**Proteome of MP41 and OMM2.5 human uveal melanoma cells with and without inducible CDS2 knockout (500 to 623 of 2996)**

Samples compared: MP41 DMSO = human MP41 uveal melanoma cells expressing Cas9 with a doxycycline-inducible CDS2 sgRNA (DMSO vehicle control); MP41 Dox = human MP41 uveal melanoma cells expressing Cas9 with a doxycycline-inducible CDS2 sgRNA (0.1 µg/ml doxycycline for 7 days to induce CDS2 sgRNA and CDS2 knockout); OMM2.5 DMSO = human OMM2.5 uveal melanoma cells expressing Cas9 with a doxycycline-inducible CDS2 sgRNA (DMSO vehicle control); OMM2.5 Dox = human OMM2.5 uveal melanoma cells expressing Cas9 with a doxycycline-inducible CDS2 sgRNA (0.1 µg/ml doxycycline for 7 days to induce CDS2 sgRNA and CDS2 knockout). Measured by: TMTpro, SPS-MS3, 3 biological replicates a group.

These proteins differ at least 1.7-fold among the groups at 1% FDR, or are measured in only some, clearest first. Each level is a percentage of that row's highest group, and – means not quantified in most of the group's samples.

- HLTF  MP41 DMSO = 100, MP41 Dox = 79, OMM2.5 DMSO = 38, OMM2.5 Dox = 24
- HABP4  MP41 DMSO = 24, MP41 Dox = 25, OMM2.5 DMSO = 89, OMM2.5 Dox = 100
- KIF4A  MP41 DMSO = 100, MP41 Dox = 88, OMM2.5 DMSO = 74, OMM2.5 Dox = 20
- GPX8  MP41 DMSO = 24, MP41 Dox = 28, OMM2.5 DMSO = 73, OMM2.5 Dox = 100
- MCM3  MP41 DMSO = 100, MP41 Dox = 88, OMM2.5 DMSO = 39, OMM2.5 Dox = 23
- CCDC91  MP41 DMSO = 92, MP41 Dox = 100, OMM2.5 DMSO = 20, OMM2.5 Dox = 28
- SDHAF2  MP41 DMSO = 100, MP41 Dox = 94, OMM2.5 DMSO = 22, OMM2.5 Dox = 21
- LZTS1  MP41 DMSO = 100, MP41 Dox = 86, OMM2.5 DMSO = 25, OMM2.5 Dox = 32
- RO60  MP41 DMSO = 27, MP41 Dox = 23, OMM2.5 DMSO = 100, OMM2.5 Dox = 84
- UGDH  MP41 DMSO = 27, MP41 Dox = 29, OMM2.5 DMSO = 84, OMM2.5 Dox = 100
- TRIM22  MP41 DMSO = 76, MP41 Dox = 100, OMM2.5 DMSO = 24, OMM2.5 Dox = 22
- EFHD1  MP41 DMSO = 19, MP41 Dox = 20, OMM2.5 DMSO = 100, OMM2.5 Dox = 60
- VCPIP1  MP41 DMSO = 27, MP41 Dox = 28, OMM2.5 DMSO = 86, OMM2.5 Dox = 100
- TUSC3  MP41 DMSO = 100, MP41 Dox = 100, OMM2.5 DMSO = 24, OMM2.5 Dox = 27
- DGLUCY  MP41 DMSO = 93, MP41 Dox = 100, OMM2.5 DMSO = 27, OMM2.5 Dox = 24
- RASSF8  MP41 DMSO = 100, MP41 Dox = 85, OMM2.5 DMSO = 33, OMM2.5 Dox = 25
- RAD18  MP41 DMSO = 100, MP41 Dox = 79, OMM2.5 DMSO = 55, OMM2.5 Dox = 21
- ZNF106  MP41 DMSO = 100, MP41 Dox = 100, OMM2.5 DMSO = 39, OMM2.5 Dox = 27
- ASNS  MP41 DMSO = 18, MP41 Dox = 28, OMM2.5 DMSO = 46, OMM2.5 Dox = 100
- S1PR2  MP41 DMSO = 19, MP41 Dox = 18, OMM2.5 DMSO = 100, OMM2.5 Dox = 98
- GSTZ1  MP41 DMSO = 23, MP41 Dox = 25, OMM2.5 DMSO = 81, OMM2.5 Dox = 100
- TOR1AIP1  MP41 DMSO = 29, MP41 Dox = 27, OMM2.5 DMSO = 72, OMM2.5 Dox = 100
- SMURF1  MP41 DMSO = 30, MP41 Dox = 18, OMM2.5 DMSO = 100, OMM2.5 Dox = 50
- IFIT5  MP41 DMSO = 100, MP41 Dox = 100, OMM2.5 DMSO = 23, OMM2.5 Dox = 31
- CENPQ  MP41 DMSO = 95, MP41 Dox = 100, OMM2.5 DMSO = 32, OMM2.5 Dox = 22
- ASMTL  MP41 DMSO = 80, MP41 Dox = 100, OMM2.5 DMSO = 27, OMM2.5 Dox = 28
- CDH19  MP41 DMSO = 37, MP41 Dox = 43, OMM2.5 DMSO = 19, OMM2.5 Dox = 100
- CAPG  MP41 DMSO = 13, MP41 Dox = 17, OMM2.5 DMSO = 73, OMM2.5 Dox = 100
- RHPN2  MP41 DMSO = 100, MP41 Dox = 87, OMM2.5 DMSO = 38, OMM2.5 Dox = 24
- SNTB1  MP41 DMSO = 27, MP41 Dox = 36, OMM2.5 DMSO = 99, OMM2.5 Dox = 100
- PDZRN3  MP41 DMSO = 100, MP41 Dox = 90, OMM2.5 DMSO = 34, OMM2.5 Dox = 28
- NUMBL  MP41 DMSO = 28, MP41 Dox = 27, OMM2.5 DMSO = 85, OMM2.5 Dox = 100
- CDH2  MP41 DMSO = 98, MP41 Dox = 100, OMM2.5 DMSO = 24, OMM2.5 Dox = 30
- MTMR1  MP41 DMSO = 100, MP41 Dox = 100, OMM2.5 DMSO = 31, OMM2.5 Dox = 26
- PGM2  MP41 DMSO = 28, MP41 Dox = 26, OMM2.5 DMSO = 100, OMM2.5 Dox = 91
- ARAP3  MP41 DMSO = 100, MP41 Dox = 64, OMM2.5 DMSO = 34, OMM2.5 Dox = 18
- SRGAP2  MP41 DMSO = 23, MP41 Dox = 26, OMM2.5 DMSO = 100, OMM2.5 Dox = 77
- SMTN  MP41 DMSO = 100, MP41 Dox = 94, OMM2.5 DMSO = 61, OMM2.5 Dox = 24
- CLDN1  MP41 DMSO = 59, MP41 Dox = 100, OMM2.5 DMSO = 16, OMM2.5 Dox = 17
- FANCI  MP41 DMSO = 100, MP41 Dox = 88, OMM2.5 DMSO = 58, OMM2.5 Dox = 19
- WEE1  MP41 DMSO = 100, MP41 Dox = 97, OMM2.5 DMSO = 74, OMM2.5 Dox = 26
- METTL9  MP41 DMSO = 27, MP41 Dox = 33, OMM2.5 DMSO = 91, OMM2.5 Dox = 100
- DYNC2H1  MP41 DMSO = 24, MP41 Dox = 26, OMM2.5 DMSO = 100, OMM2.5 Dox = 91
- BCAR3  MP41 DMSO = 31, MP41 Dox = 18, OMM2.5 DMSO = 100, OMM2.5 Dox = 83
- PLGRKT  MP41 DMSO = 100, MP41 Dox = 93, OMM2.5 DMSO = 27, OMM2.5 Dox = 39
- SPRY4  MP41 DMSO = 28, MP41 Dox = 23, OMM2.5 DMSO = 100, OMM2.5 Dox = 84
- SPP1  MP41 DMSO = 14, MP41 Dox = 13, OMM2.5 DMSO = 100, OMM2.5 Dox = 98
- FPGT  MP41 DMSO = 89, MP41 Dox = 100, OMM2.5 DMSO = 28, OMM2.5 Dox = 34
- WDHD1  MP41 DMSO = 100, MP41 Dox = 99, OMM2.5 DMSO = 54, OMM2.5 Dox = 24
- GPAT4  MP41 DMSO = 86, MP41 Dox = 100, OMM2.5 DMSO = 28, OMM2.5 Dox = 35
- RAB27A  MP41 DMSO = 100, MP41 Dox = 100, OMM2.5 DMSO = 27, OMM2.5 Dox = 31
- SQSTM1  MP41 DMSO = 18, MP41 Dox = 26, OMM2.5 DMSO = 52, OMM2.5 Dox = 100
- AEN  MP41 DMSO = 100, MP41 Dox = 76, OMM2.5 DMSO = 15, OMM2.5 Dox = 16
- CA14  MP41 DMSO = 100, MP41 Dox = 82, OMM2.5 DMSO = 30, OMM2.5 Dox = 16
- NSUN4  MP41 DMSO = 25, MP41 Dox = 25, OMM2.5 DMSO = 84, OMM2.5 Dox = 100
- METTL5  MP41 DMSO = 31, MP41 Dox = 29, OMM2.5 DMSO = 100, OMM2.5 Dox = 87
- LYN  MP41 DMSO = 100, MP41 Dox = 84, OMM2.5 DMSO = 31, OMM2.5 Dox = 25
- HASPIN  MP41 DMSO = 100, MP41 Dox = 97, OMM2.5 DMSO = 50, OMM2.5 Dox = 25
- NMNAT1  MP41 DMSO = 80, MP41 Dox = 100, OMM2.5 DMSO = 22, OMM2.5 Dox = 35
- SASS6  MP41 DMSO = 100, MP41 Dox = 89, OMM2.5 DMSO = 55, OMM2.5 Dox = 19
- CENPF  MP41 DMSO = 88, MP41 Dox = 75, OMM2.5 DMSO = 100, OMM2.5 Dox = 22
- PRIM2  MP41 DMSO = 100, MP41 Dox = 84, OMM2.5 DMSO = 49, OMM2.5 Dox = 24
- ABAT  MP41 DMSO = 22, MP41 Dox = 31, OMM2.5 DMSO = 67, OMM2.5 Dox = 100
- USP11  MP41 DMSO = 22, MP41 Dox = 21, OMM2.5 DMSO = 84, OMM2.5 Dox = 100
- PTGR3  MP41 DMSO = 23, MP41 Dox = 25, OMM2.5 DMSO = 100, OMM2.5 Dox = 88
- TTK  MP41 DMSO = 100, MP41 Dox = 90, OMM2.5 DMSO = 82, OMM2.5 Dox = 19
- OBI1  MP41 DMSO = 100, MP41 Dox = 85, OMM2.5 DMSO = 39, OMM2.5 Dox = 26
- PTRH1  MP41 DMSO = 27, MP41 Dox = 28, OMM2.5 DMSO = 76, OMM2.5 Dox = 100
- PTPMT1  MP41 DMSO = 16, MP41 Dox = 23, OMM2.5 DMSO = 100, OMM2.5 Dox = 68
- PRKRA  MP41 DMSO = 28, MP41 Dox = 31, OMM2.5 DMSO = 100, OMM2.5 Dox = 95
- SMC2  MP41 DMSO = 100, MP41 Dox = 88, OMM2.5 DMSO = 43, OMM2.5 Dox = 23
- MAGED4  MP41 DMSO = 25, MP41 Dox = 36, OMM2.5 DMSO = 60, OMM2.5 Dox = 100
- RELL1  MP41 DMSO = 30, MP41 Dox = 26, OMM2.5 DMSO = 100, OMM2.5 Dox = 50
- CKAP2  MP41 DMSO = 100, MP41 Dox = 97, OMM2.5 DMSO = 81, OMM2.5 Dox = 24
- LAMA4  MP41 DMSO = 22, MP41 Dox = 21, OMM2.5 DMSO = 68, OMM2.5 Dox = 100
- ATP1B1  MP41 DMSO = 100, MP41 Dox = 95, OMM2.5 DMSO = 30, OMM2.5 Dox = 26
- DNAJB6  MP41 DMSO = 28, MP41 Dox = 27, OMM2.5 DMSO = 100, OMM2.5 Dox = 88
- PRKAB2  MP41 DMSO = 93, MP41 Dox = 100, OMM2.5 DMSO = 24, OMM2.5 Dox = 52
- RAB3D  MP41 DMSO = 26, MP41 Dox = 28, OMM2.5 DMSO = 71, OMM2.5 Dox = 100
- EIF2D  MP41 DMSO = 28, MP41 Dox = 30, OMM2.5 DMSO = 100, OMM2.5 Dox = 94
- BTG3  MP41 DMSO = 94, MP41 Dox = 100, OMM2.5 DMSO = 35, OMM2.5 Dox = 21
- SPR  MP41 DMSO = 28, MP41 Dox = 29, OMM2.5 DMSO = 93, OMM2.5 Dox = 100
- CEP128  MP41 DMSO = 100, MP41 Dox = 98, OMM2.5 DMSO = 44, OMM2.5 Dox = 28
- SNX33  MP41 DMSO = 33, MP41 Dox = 24, OMM2.5 DMSO = 94, OMM2.5 Dox = 100
- GMPR2  MP41 DMSO = 22, MP41 Dox = 28, OMM2.5 DMSO = 78, OMM2.5 Dox = 100
- ACAT2  MP41 DMSO = 59, MP41 Dox = 100, OMM2.5 DMSO = 13, OMM2.5 Dox = 22
- ADAM10  MP41 DMSO = 88, MP41 Dox = 100, OMM2.5 DMSO = 29, OMM2.5 Dox = 31
- LRRK2  MP41 DMSO = 100, MP41 Dox = 76, OMM2.5 DMSO = 46, OMM2.5 Dox = 22
- TRMT11  MP41 DMSO = 18, MP41 Dox = 22, OMM2.5 DMSO = 100, OMM2.5 Dox = 98
- PLOD2  MP41 DMSO = 100, MP41 Dox = 78, OMM2.5 DMSO = 25, OMM2.5 Dox = 24
- GOLIM4  MP41 DMSO = 98, MP41 Dox = 100, OMM2.5 DMSO = 28, OMM2.5 Dox = 34
- SLC20A2  MP41 DMSO = 28, MP41 Dox = 27, OMM2.5 DMSO = 100, OMM2.5 Dox = 90
- DERL1  MP41 DMSO = 34, MP41 Dox = 28, OMM2.5 DMSO = 100, OMM2.5 Dox = 97
- C9orf72  MP41 DMSO = 30, MP41 Dox = 31, OMM2.5 DMSO = 93, OMM2.5 Dox = 100
- AAMP  MP41 DMSO = 27, MP41 Dox = 26, OMM2.5 DMSO = 100, OMM2.5 Dox = 87
- MYO5A  MP41 DMSO = 92, MP41 Dox = 100, OMM2.5 DMSO = 25, OMM2.5 Dox = 28
- METTL13  MP41 DMSO = 29, MP41 Dox = 34, OMM2.5 DMSO = 92, OMM2.5 Dox = 100
- DDHD2  MP41 DMSO = 100, MP41 Dox = 96, OMM2.5 DMSO = 31, OMM2.5 Dox = 24
- PKIG  MP41 DMSO = 18, MP41 Dox = 30, OMM2.5 DMSO = 100, OMM2.5 Dox = 70
- FBXO38  MP41 DMSO = 97, MP41 Dox = 100, OMM2.5 DMSO = 26, OMM2.5 Dox = 27
- STOM  MP41 DMSO = 29, MP41 Dox = 31, OMM2.5 DMSO = 100, OMM2.5 Dox = 88
- PDLIM3  MP41 DMSO = 95, MP41 Dox = 100, OMM2.5 DMSO = 25, OMM2.5 Dox = 29
- DCPS  MP41 DMSO = 26, MP41 Dox = 30, OMM2.5 DMSO = 84, OMM2.5 Dox = 100
- IBA57  MP41 DMSO = 26, MP41 Dox = 25, OMM2.5 DMSO = 81, OMM2.5 Dox = 100
- IFI35  MP41 DMSO = 28, MP41 Dox = 31, OMM2.5 DMSO = 83, OMM2.5 Dox = 100
- MDP1  MP41 DMSO = 26, MP41 Dox = 32, OMM2.5 DMSO = 96, OMM2.5 Dox = 100
- BACE2  MP41 DMSO = 100, MP41 Dox = 90, OMM2.5 DMSO = 38, OMM2.5 Dox = 26
- ROCK1  MP41 DMSO = 97, MP41 Dox = 100, OMM2.5 DMSO = 29, OMM2.5 Dox = 27
- KBTBD8  MP41 DMSO = 100, MP41 Dox = 87, OMM2.5 DMSO = 27, OMM2.5 Dox = 18
- KHDRBS3  MP41 DMSO = 28, MP41 Dox = 31, OMM2.5 DMSO = 89, OMM2.5 Dox = 100
- RCN1  MP41 DMSO = 21, MP41 Dox = 26, OMM2.5 DMSO = 79, OMM2.5 Dox = 100
- RETREG1  MP41 DMSO = 19, MP41 Dox = 33, OMM2.5 DMSO = 21, OMM2.5 Dox = 100
- AKT3  MP41 DMSO = 28, MP41 Dox = 26, OMM2.5 DMSO = 89, OMM2.5 Dox = 100
- ZNF318  MP41 DMSO = 100, MP41 Dox = 92, OMM2.5 DMSO = 31, OMM2.5 Dox = 25
- CPM  MP41 DMSO = 100, MP41 Dox = 86, OMM2.5 DMSO = 38, OMM2.5 Dox = 25
- POLA2  MP41 DMSO = 100, MP41 Dox = 89, OMM2.5 DMSO = 69, OMM2.5 Dox = 27
- GALNT4  MP41 DMSO = 30, MP41 Dox = 35, OMM2.5 DMSO = 88, OMM2.5 Dox = 100
- GLB1  MP41 DMSO = 29, MP41 Dox = 35, OMM2.5 DMSO = 69, OMM2.5 Dox = 100
- MCM8  MP41 DMSO = 100, MP41 Dox = 78, OMM2.5 DMSO = 67, OMM2.5 Dox = 26
- MFGE8  MP41 DMSO = 79, MP41 Dox = 100, OMM2.5 DMSO = 23, OMM2.5 Dox = 41
- NCOA1  MP41 DMSO = 100, MP41 Dox = 99, OMM2.5 DMSO = 30, OMM2.5 Dox = 27
- NFIC  MP41 DMSO = 25, MP41 Dox = 29, OMM2.5 DMSO = 100, OMM2.5 Dox = 94
- TGIF1  MP41 DMSO = 27, MP41 Dox = 31, OMM2.5 DMSO = 81, OMM2.5 Dox = 100
- ZFTRAF1  MP41 DMSO = 29, MP41 Dox = 35, OMM2.5 DMSO = 86, OMM2.5 Dox = 100